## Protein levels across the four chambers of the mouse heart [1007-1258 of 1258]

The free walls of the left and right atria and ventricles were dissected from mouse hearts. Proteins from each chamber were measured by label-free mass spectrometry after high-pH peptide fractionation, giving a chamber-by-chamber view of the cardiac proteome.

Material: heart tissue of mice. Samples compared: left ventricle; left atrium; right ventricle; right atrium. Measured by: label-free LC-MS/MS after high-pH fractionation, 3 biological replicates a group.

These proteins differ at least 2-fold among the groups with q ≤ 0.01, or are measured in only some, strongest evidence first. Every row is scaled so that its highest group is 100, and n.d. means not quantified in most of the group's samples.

| symbol | protein | left ventricle | left atrium | right ventricle | right atrium |
| --- | --- | --- | --- | --- | --- |
| Atp1b1 | Sodium/potassium-transporting ATPase subunit beta-1 | 100 | 60 | 91 | 48 |
| Ltbp1 | Latent-transforming growth factor beta-binding protein 1 | 35 | 69 | 42 | 100 |
| Ndufb10 | NADH dehydrogenase [ubiquinone] 1 beta subcomplex subunit 10 | 46 | 39 | 100 | 35 |
| Entpd1 | Ectonucleoside triphosphate diphosphohydrolase 1 | 39 | 47 | 38 | 100 |
| Mms19 | MMS19 nucleotide excision repair protein homolog | 43 | 86 | 58 | 100 |
| Gtpbp3 | 5-taurinomethyluridine-[tRNA] synthase subunit GTPB3, mitochondrial | 100 | 39 | 87 | 50 |
| Mrpl55 | Large ribosomal subunit protein mL55 | 97 | 54 | 100 | 41 |
| G6pdx | Glucose-6-phosphate 1-dehydrogenase X | 43 | 71 | 48 | 100 |
| Smarca4 | SWI/SNF-related matrix-associated actin-dependent regulator of chromatin subfamily A member 4 | 36 | 82 | 47 | 100 |
| Tecr | trans-2,3-enoyl-CoA reductase | 43 | 100 | 60 | 84 |
| Cox4i1 | Cytochrome c oxidase subunit 4 isoform 1, mitochondrial | 45 | 44 | 100 | 39 |
| Guk1 | Guanylate kinase | 100 | 42 | 70 | 44 |
| Ces1b | carboxylesterase 1B | 44 | 87 | 37 | 100 |
| Eng | Endoglin | 40 | 59 | 51 | 100 |
| Ghdc | GH3 domain-containing protein | 46 | 79 | 49 | 100 |
| Atp13a1 | Endoplasmic reticulum transmembrane helix translocase | 35 | 100 | 68 | 98 |
| Dctpp1 | dCTP pyrophosphatase 1 | 96 | 51 | 100 | 46 |
| Lactb2 | Endoribonuclease LACTB2 | 100 | 46 | 93 | 44 |
| Cfh | complement component factor h | 46 | 78 | 42 | 100 |
| Agps | alkylglycerone phosphate synthase | 100 | 45 | 100 | 48 |
| Ccdc90b | Coiled-coil domain-containing protein 90B, mitochondrial | 79 | 49 | 100 | 45 |
| Ube2i | ubiquitin-conjugating enzyme E2I | 59 | 100 | 35 | 86 |
| Micos10 | MICOS complex subunit Mic10 | 100 | 40 | 72 | 35 |
| Mtx2 | Metaxin-2 | 34 | 49 | 100 | 35 |
| Spast | Spastin | n.d. | 50 | 100 | 36 |
| Tnpo1 | Transportin-1 | 43 | 100 | 50 | 87 |
| Fgf1 | Fibroblast growth factor 1 | 100 | 55 | 86 | 44 |
| Antxr2 | Anthrax toxin receptor 2 | 38 | 78 | 50 | 100 |
| Serf2/Serf1 | Small EDRK-rich factor 2 | 100 | 54 | 71 | 43 |
| Mtmr6 | Phosphatidylinositol-3,5-bisphosphate 3-phosphatase MTMR6 | 40 | 100 | 59 | 94 |
| Cryzl2 | Quinone oxidoreductase-like protein 2 | 38 | 61 | 38 | 100 |
| Ppm1b | protein phosphatase 1B, magnesium dependent, beta isoform | 100 | 59 | 81 | 43 |
| Calu | Calumenin | 80 | 98 | 47 | 100 |
| Lamp2 | Lysosome-associated membrane glycoprotein 2 | 50 | 100 | 42 | 77 |
| Grb14 | Growth factor receptor-bound protein 14 | 100 | 56 | 100 | 44 |
| Pdhb | Pyruvate dehydrogenase E1 component subunit beta, mitochondrial | 93 | 56 | 100 | 48 |
| Lyn | Tyrosine-protein kinase Lyn | 39 | 80 | 46 | 100 |
| Cops6 | COP9 signalosome complex subunit 6 | 43 | 98 | 84 | 100 |
| Txnrd3 | thioredoxin reductase 3 | 98 | 56 | 100 | 44 |
| Sec11a | Signal peptidase complex catalytic subunit SEC11A | 39 | 81 | 37 | 100 |
| Cdkn2c | Cyclin-dependent kinase 4 inhibitor C | 35 | 79 | 68 | 100 |
| Fn1 | Fibronectin | 42 | 71 | 41 | 100 |
| Rab8a | Ras-related protein Rab-8A | 42 | 77 | 54 | 100 |
| Nars2 | Asparaginyl-tRNA synthetase | 54 | 45 | 100 | 43 |
| Dpp7 | Dipeptidyl peptidase 2 | n.d. | 100 | 39 | 83 |
| Mrps9 | Small ribosomal subunit protein uS9m | 90 | 62 | 100 | 46 |
| CEFIP | Cardiac-enriched FHL2-interacting protein | 100 | 43 | 81 | 57 |
| Lias | lipoic acid synthetase | 93 | 46 | 100 | 46 |
| Uap1l1 | UDP-N-acetylhexosamine pyrophosphorylase-like protein 1 | 45 | 100 | 49 | 99 |
| Rbmxl1 | RNA binding motif protein, X-linked-like-1 | 71 | 95 | 46 | 100 |
| Klc2 | kinesin light chain 2 | 100 | 56 | 55 | 40 |
| Ccdc127 | Coiled-coil domain-containing protein 127 | 36 | 75 | 86 | 100 |
| Gm43302 | guanylate binding protein 6 | 100 | 48 | 76 | 56 |
| Stk4 | Serine/threonine-protein kinase 4 | 38 | 75 | 54 | 100 |
| Pla2g4a | Cytosolic phospholipase A2 | n.d. | 100 | 36 | 99 |
| Igfbp4 | Insulin-like growth factor-binding protein 4 | 50 | 85 | 35 | 100 |
| Mrm1 | rRNA methyltransferase 1, mitochondrial | 75 | 66 | 100 | 38 |
| Gnb1 | Guanine nucleotide-binding protein G(I)/G(S)/G(T) subunit beta-1 | 50 | 86 | 56 | 100 |
| Kpna2 | Importin subunit alpha-1 | 100 | 45 | 95 | 46 |
| Mrps7 | Small ribosomal subunit protein uS7m | 100 | 55 | 76 | 42 |
| Rps13 | Small ribosomal subunit protein uS15 | 100 | 50 | 65 | 46 |
| Mrpl4 | Large ribosomal subunit protein uL4m | 98 | 62 | 100 | 46 |
| Limch1 | LIM and calponin homology domains-containing protein 1 | 87 | 70 | 100 | 50 |
| Tpd52l2 | Tumor protein D54 | 100 | 76 | 48 | 56 |
| Ppp1r13l | RelA-associated inhibitor | 53 | 100 | 48 | 82 |
| Inhca | Inhibitor of carbonic anhydrase | 61 | 97 | 44 | 100 |
| Cnp | 2',3'-cyclic-nucleotide 3'-phosphodiesterase | 52 | 57 | 43 | 100 |
| Wdsub1 | WD repeat, SAM and U-box domain-containing protein 1 | 42 | 100 | 66 | 92 |
| Sfxn3 | Sideroflexin-3 | 38 | 100 | 47 | 98 |
| F13b | Coagulation factor XIII B chain | 51 | 77 | 44 | 100 |
| Bola1 | BolA-like protein 1 | 100 | 47 | 85 | 62 |
| Mettl7a1 | methyltransferase like 7A1 | 36 | 100 | 42 | 94 |
| Use1 | Vesicle transport protein USE1 | 100 | 49 | 66 | 46 |
| Nudt9 | ADP-ribose pyrophosphatase, mitochondrial | 99 | 49 | 100 | 52 |
| Myl9 | Myosin regulatory light polypeptide 9 | n.d. | 38 | n.d. | 100 |
| Mrpl50 | Large ribosomal subunit protein mL50 | 100 | 71 | 58 | 44 |
| Mtus2 | Microtubule-associated tumor suppressor candidate 2 homolog | 39 | 100 | 52 | 93 |
| Rap1gap2 | Rap1 GTPase-activating protein 2 | 100 | 61 | 86 | 39 |
| Rpl32 | Large ribosomal subunit protein eL32 | 100 | 55 | 52 | 44 |
| Fbxo22 | F-box only protein 22 | 41 | 100 | 62 | 78 |
| Syk | Tyrosine-protein kinase SYK | 51 | 59 | 41 | 100 |
| Ttc7b | Tetratricopeptide repeat protein 7B | 100 | 57 | 99 | 46 |
| Lhpp | Phospholysine phosphohistidine inorganic pyrophosphate phosphatase | 100 | 42 | 83 | 82 |
| Mrc1 | Macrophage mannose receptor 1 | 70 | 100 | 96 | 45 |
| Mtfr1l | Mitochondrial fission regulator 1-like | 79 | 46 | 100 | 54 |
| Mcu | Calcium uniporter protein, mitochondrial | 49 | 100 | 44 | 92 |
| Ptms | Parathymosin | 39 | 96 | 58 | 100 |
| Csf1r | Macrophage colony-stimulating factor 1 receptor | 39 | 76 | 41 | 100 |
| Pex11b | Peroxisomal membrane protein 11B | 100 | 43 | 92 | 41 |
| C5 | Complement C5 | 45 | 93 | 55 | 100 |
| Syt1 | Synaptotagmin-1 | n.d. | 40 | n.d. | 100 |
| Serpina1c | serine (or cysteine) peptidase inhibitor, clade A, member 1C | 42 | 100 | 58 | 94 |
| Gys1 | Glycogen [starch] synthase, muscle | 76 | 61 | 100 | 47 |
| Hmgb3 | High mobility group protein B3 | 100 | 64 | 86 | 42 |
| Vps4a | Vacuolar protein sorting-associated protein 4A | 100 | 47 | 78 | 57 |
| Rprd1b | Regulation of nuclear pre-mRNA domain-containing protein 1B | 46 | 100 | 51 | 89 |
| Psmb8 | Proteasome subunit beta type-8 | 94 | 100 | 42 | 99 |
| Fv1 | Friend virus susceptibility protein 1 | 76 | 46 | 100 | 43 |
| Rpl19 | Large ribosomal subunit protein eL19 | 100 | 46 | 88 | 43 |
| Dbi | diazepam binding inhibitor | 92 | 44 | 100 | 51 |
| Tox4 | TOX high mobility group box family member 4 | 39 | 68 | 41 | 100 |
| Nucb2 | Nucleobindin-2 | 42 | 100 | 62 | 100 |
| Ndufs2 | NADH dehydrogenase [ubiquinone] iron-sulfur protein 2, mitochondrial | 39 | 49 | 100 | 43 |
| Clic5 | Chloride intracellular channel protein 5 | 100 | 46 | 70 | 51 |
| Ilf2 | Interleukin enhancer-binding factor 2 | 46 | 100 | 66 | 88 |
| Kctd12b | potassium channel tetramerisation domain containing 12b | 100 | 39 | 61 | n.d. |
| Sec24b | Sec24 related gene family, member B (S. cerevisiae) | 46 | 100 | 65 | 84 |
| Edf1 | Endothelial differentiation-related factor 1 | 100 | 62 | 71 | 49 |
| Vdac1 | Non-selective voltage-gated ion channel VDAC1 | 65 | 47 | 100 | 42 |
| Samm50 | Sorting and assembly machinery component 50 homolog | 39 | 74 | 100 | 65 |
| Cdc16 | Cell division cycle protein 16 homolog | 39 | 82 | 50 | 100 |
| Alkbh3 | alkB, alkylation repair homolog 3 (E. coli) | 100 | 42 | 70 | 49 |
| Ciapin1 | Anamorsin | 100 | 59 | 93 | 50 |
| Uqcrc2 | Cytochrome b-c1 complex subunit 2, mitochondrial | 61 | 49 | 100 | 46 |
| Nfia | Nuclear factor 1 A-type | 52 | 100 | 44 | 85 |
| Blvrb | Flavin reductase (NADPH) | 39 | 96 | 42 | 100 |
| Hspb7 | Heat shock protein beta-7 | 100 | 42 | 61 | 55 |
| Galnt2 | Polypeptide N-acetylgalactosaminyltransferase 2 | 56 | 100 | 49 | 98 |
| S100a10 | Protein S100-A10 | 45 | 75 | 59 | 100 |
| Ctsz | Cathepsin Z | 57 | 100 | 40 | 92 |
| Rmdn2 | Regulator of microtubule dynamics protein 2 | 41 | 71 | 42 | 100 |
| Itih4 | inter alpha-trypsin inhibitor, heavy chain 4 | 41 | 100 | 42 | 90 |
| Mpp1 | 55 kDa erythrocyte membrane protein | 43 | 80 | 40 | 100 |
| Fmo1 | Flavin-containing monooxygenase 1 | 87 | 47 | 92 | 100 |
| Mrpl10 | Large ribosomal subunit protein uL10m | 100 | 48 | 99 | 53 |
| Nol3 | Nucleolar protein 3 | 100 | 49 | 85 | 65 |
| C8a | Complement component C8 alpha chain | 44 | 94 | 53 | 100 |
| Mtch1 | Mitochondrial carrier homolog 1 | 41 | 84 | 100 | 94 |
| Tppp | Tubulin polymerization-promoting protein | 50 | 100 | 76 | 97 |
| Eif3l | Eukaryotic translation initiation factor 3 subunit L | 45 | 100 | 70 | 84 |
| Rdh13 | Retinol dehydrogenase 13 | 100 | 53 | 94 | 47 |
| Myof | Myoferlin | 45 | 100 | 54 | 92 |
| Sumo2 | Small ubiquitin-related modifier 2 | 63 | 96 | 41 | 100 |
| Mtrf1l | Peptide chain release factor 1-like, mitochondrial | 84 | 46 | 100 | 41 |
| Coro1a | Coronin-1A | 40 | 48 | 56 | 100 |
| Mrpl44 | Large ribosomal subunit protein mL44 | 88 | 61 | 100 | 40 |
| Rpl10/Rpl10l | Large ribosomal subunit protein uL16 | 100 | 52 | 74 | 48 |
| Ncln | BOS complex subunit NCLN | 40 | 99 | 82 | 100 |
| F13a1 | Coagulation factor XIII A chain | 50 | 100 | 77 | 75 |
| Gpcpd1 | Glycerophosphocholine phosphodiesterase GPCPD1 | 100 | 65 | 79 | 44 |
| Lnpep | Leucyl-cystinyl aminopeptidase | 46 | 100 | 71 | 77 |
| Mapkapk3 | MAP kinase-activated protein kinase 3 | 100 | 48 | 86 | 40 |
| Cyb5r3 | NADH-cytochrome b5 reductase 3 | 53 | 82 | 48 | 100 |
| Cyrib | CYFIP-related Rac1 interactor B | 47 | 91 | 64 | 100 |
| Gda | Guanine deaminase | 41 | 89 | 47 | 100 |
| Lancl2 | LanC-like protein 2 | 44 | 87 | 98 | 100 |
| Sec13 | Protein SEC13 homolog | 48 | 90 | 45 | 100 |
| Mpc2 | Mitochondrial pyruvate carrier 2 | 47 | 75 | 100 | 63 |
| Vbp1 | Prefoldin subunit 3 | 100 | 47 | 71 | 48 |
| Osbpl1a | Oxysterol-binding protein-related protein 1 | 100 | 51 | 95 | 48 |
| Hars2 | Histidine--tRNA ligase, mitochondrial | 100 | 61 | 97 | 48 |
| H2-Q10 | H-2 class I histocompatibility antigen, Q10 alpha chain | 45 | 76 | 43 | 100 |
| Sms | Spermine synthase | 89 | 48 | 100 | 69 |
| Lasp1 | LIM and SH3 domain protein 1 | 77 | 50 | 100 | 47 |
| Uggt1 | UDP-glucose:glycoprotein glucosyltransferase 1 | 48 | 93 | 73 | 100 |
| Mef2d | myocyte enhancer factor 2D | 100 | 58 | 47 | 44 |
| Me1 | NADP-dependent malic enzyme | 91 | 45 | 100 | 63 |
| Adcy6 | adenylate cyclase 6 | 47 | 100 | 44 | 85 |
| Tfg | Trk-fused gene | 58 | 100 | 49 | 95 |
| Mrps31 | Small ribosomal subunit protein mS31 | 100 | 59 | 87 | 48 |
| Itgav | Integrin alpha-V | 60 | 100 | 47 | 81 |
| Emc3 | ER membrane protein complex subunit 3 | 100 | 47 | 83 | 52 |
| Prdx4 | Peroxiredoxin-4 | 51 | 77 | 44 | 100 |
| Larp4 | La ribonucleoprotein domain family, member 4 | 100 | 47 | 90 | 45 |
| Dut | Deoxyuridine 5'-triphosphate nucleotidohydrolase | 96 | 60 | 100 | 46 |
| Lmnb1 | Lamin-B1 | 67 | 85 | 47 | 100 |
| Prob1 | proline rich basic protein 1 | 50 | 100 | 54 | 88 |
| Atl3 | Atlastin-3 | 46 | 81 | 50 | 100 |
| Camk1d | Calcium/calmodulin-dependent protein kinase type 1D | n.d. | 48 | n.d. | 100 |
| Pcdh7 | protocadherin 7 | 47 | 100 | 55 | 94 |
| Ap2a2 | AP-2 complex subunit alpha-2 | 50 | 100 | 65 | 98 |
| Gmpr2 | GMP reductase 2 | 48 | 84 | 57 | 100 |
| Erap1 | Endoplasmic reticulum aminopeptidase 1 | 48 | 100 | 75 | 89 |
| Kpna6 | Importin subunit alpha-7 | 43 | 71 | 100 | 68 |
| Gucy1a2 | guanylate cyclase 1, soluble, alpha 2 | 100 | 43 | 97 | 49 |
| Btf3 | Transcription factor BTF3 | 100 | 56 | 96 | 49 |
| Pdia5 | Protein disulfide-isomerase A5 | 44 | 73 | 47 | 100 |
| Dab2 | disabled 2, mitogen-responsive phosphoprotein | 50 | 100 | 51 | 61 |
| Atp11a | Phospholipid-transporting ATPase IH | 44 | 100 | 52 | 70 |
| Cav3 | Caveolin-3 | 48 | 45 | 100 | 51 |
| Arpc4 | Actin-related protein 2/3 complex subunit 4 | 49 | 100 | 76 | 91 |
| Mydgf | Myeloid-derived growth factor | 100 | 43 | 92 | 48 |
| Ywhag | 14-3-3 protein gamma | 93 | 48 | 100 | 52 |
| Rps19 | Small ribosomal subunit protein eS19 | 99 | 70 | 100 | 49 |
| Mterf2 | Transcription termination factor 2, mitochondrial | 99 | 49 | 100 | 52 |
| Jph1 | Junctophilin-1 | 100 | 49 | 96 | 48 |
| Uap1 | UDP-N-acetylglucosamine pyrophosphorylase 1 | 49 | 100 | 54 | 68 |
| Cad | Multifunctional protein CAD | 50 | 100 | 64 | 88 |
| Dnajb6 | DnaJ homolog subfamily B member 6 | 45 | 72 | 58 | 100 |
| Cdc23 | CDC23 cell division cycle 23 | n.d. | 100 | 48 | 86 |
| Uchl1 | Ubiquitin carboxyl-terminal hydrolase isozyme L1 | 100 | 49 | 92 | 61 |
| Nutf2 | Nuclear transport factor 2 | 100 | 48 | 76 | 54 |
| Prpsap1 | phosphoribosyl pyrophosphate synthetase-associated protein 1 | 63 | 100 | 44 | 85 |
| Abcb10 | ATP-binding cassette sub-family B member 10, mitochondrial | 100 | 64 | 87 | 50 |
| Gbp2 | Guanylate-binding protein 2 | 58 | 100 | 48 | 98 |
| Gmpr | GMP reductase 1 | 76 | 58 | 100 | 48 |
| Fkbp2 | Peptidyl-prolyl cis-trans isomerase FKBP2 | 49 | 100 | 58 | 99 |
| Vps45 | Vacuolar protein sorting-associated protein 45 | 47 | 100 | 69 | 92 |
| Ifitm3 | Interferon-induced transmembrane protein 3 | 100 | 50 | 44 | 73 |
| Cd47 | Leukocyte surface antigen CD47 | 47 | 89 | 51 | 100 |
| Ykt6 | Synaptobrevin homolog YKT6 | 49 | 100 | 46 | 88 |
| Hmgcl | Hydroxymethylglutaryl-CoA lyase, mitochondrial | 74 | 48 | 100 | 54 |
| Alpk2 | Alpha-protein kinase 2 | 100 | 52 | 67 | 48 |
| Fundc2 | FUN14 domain-containing protein 2 | 53 | 47 | 100 | 54 |
| Trim3 | Tripartite motif-containing protein 3 | 100 | 45 | 68 | 49 |
| Naa10 | N-alpha-acetyltransferase 10 | 100 | 64 | 68 | 45 |
| Supv3l1 | ATP-dependent RNA helicase SUPV3L1, mitochondrial | 97 | 61 | 100 | 49 |
| Pisd | Phosphatidylserine decarboxylase proenzyme, mitochondrial | 81 | 67 | 100 | 46 |
| Gk | Glycerol kinase | 50 | 68 | 100 | 51 |
| Cpd | Carboxypeptidase D | 47 | 100 | 59 | 89 |
| Tmed10 | Transmembrane emp24 domain-containing protein 10 | 46 | 89 | 82 | 100 |
| Sntb1 | Beta-1-syntrophin | 100 | 49 | 93 | 45 |
| Optn | Optineurin | 100 | 60 | 71 | 46 |
| Txn2 | Thioredoxin, mitochondrial | 51 | 58 | 100 | 47 |
| Tomm20 | Mitochondrial import receptor subunit TOM20 homolog | 45 | 57 | 100 | 61 |
| Ambp | Protein AMBP | 58 | 88 | 45 | 100 |
| Rpl18 | ribosomal protein L18 | 100 | 49 | 100 | 54 |
| Cox19 | Cytochrome c oxidase assembly protein COX19 | 100 | 49 | 85 | 50 |
| Ero1a | ERO1-like protein alpha | 49 | 74 | 51 | 100 |
| Ppp2r3a | protein phosphatase 2, regulatory subunit B, alpha | 49 | 90 | 71 | 100 |
| Mustn1 | Musculoskeletal embryonic nuclear protein 1 | 100 | 51 | 53 | 49 |
| Rars2 | Probable arginine--tRNA ligase, mitochondrial | 74 | 60 | 100 | 48 |
| Hspb3 | Heat shock protein beta-3 | 70 | 95 | 48 | 100 |
| C7 | Complement component C7 | 51 | 91 | 49 | 100 |
| Ube2v2 | Ubiquitin-conjugating enzyme E2 variant 2 | 100 | 47 | 54 | 57 |
| Npepl1 | Probable aminopeptidase NPEPL1 | 100 | 67 | 100 | 47 |
| Wars2 | Tryptophan--tRNA ligase, mitochondrial | 100 | 46 | 73 | 49 |
| Arpp19 | cAMP-regulated phosphoprotein 19 | 100 | 56 | 71 | 48 |
| Scarb2 | Lysosome membrane protein 2 | 47 | 88 | 54 | 100 |
| Ptpra | Receptor-type tyrosine-protein phosphatase alpha | 47 | 73 | 54 | 100 |
| Rasa1 | RAS p21 protein activator 1 | 47 | 100 | 59 | 98 |
| Ca4 | Carbonic anhydrase 4 | 100 | 71 | 99 | 49 |
| Hs1bp3 | HCLS1-binding protein 3 | 58 | 100 | 49 | 82 |
| Pnkd | Probable thioesterase PNKD | 100 | 76 | 87 | 48 |
| Ube2f | NEDD8-conjugating enzyme UBE2F | 90 | 50 | 100 | 48 |
| Flot2 | Flotillin-2 | 48 | 100 | 57 | 70 |
| Map6 | Microtubule-associated protein 6 | 77 | 48 | 61 | 100 |
| H1fx | H1 histone family, member X | 55 | 82 | 48 | 100 |
| Aif1l | Allograft inflammatory factor 1-like | n.d. | 48 | n.d. | 100 |
| Rraga/Rragb | Ras-related GTP-binding protein A | n.d. | 70 | 49 | 100 |
| Maip1 | m-AAA protease-interacting protein 1, mitochondrial | 81 | 50 | 100 | 50 |
| Adnp | Activity-dependent neuroprotector homeobox protein | 50 | 89 | 63 | 100 |
| Nans | N-acetylneuraminate-9-phosphate synthase | 49 | 76 | 52 | 100 |
| Cyfip1 | Cytoplasmic FMR1-interacting protein 1 | 48 | 86 | 57 | 100 |
| Cnpy3 | Protein canopy homolog 3 | 53 | 100 | 50 | 94 |
| Set | Protein SET | 60 | 100 | 50 | 83 |
| Acta1 | Actin, alpha skeletal muscle | 100 | n.d. | 65 | n.d. |
| Phldb2 | Pleckstrin homology-like domain family B member 2 | n.d. | n.d. | 100 | 69 |
| Aldoc | Fructose-bisphosphate aldolase C | n.d. | 68 | 69 | 100 |
| Sort1 | Sortilin | n.d. | 100 | n.d. | 80 |
| Ak9 | Adenylate kinase 9 | n.d. | 85 | n.d. | 100 |
| Zcchc6 | zinc finger, CCHC domain containing 6 | n.d. | 88 | n.d. | 100 |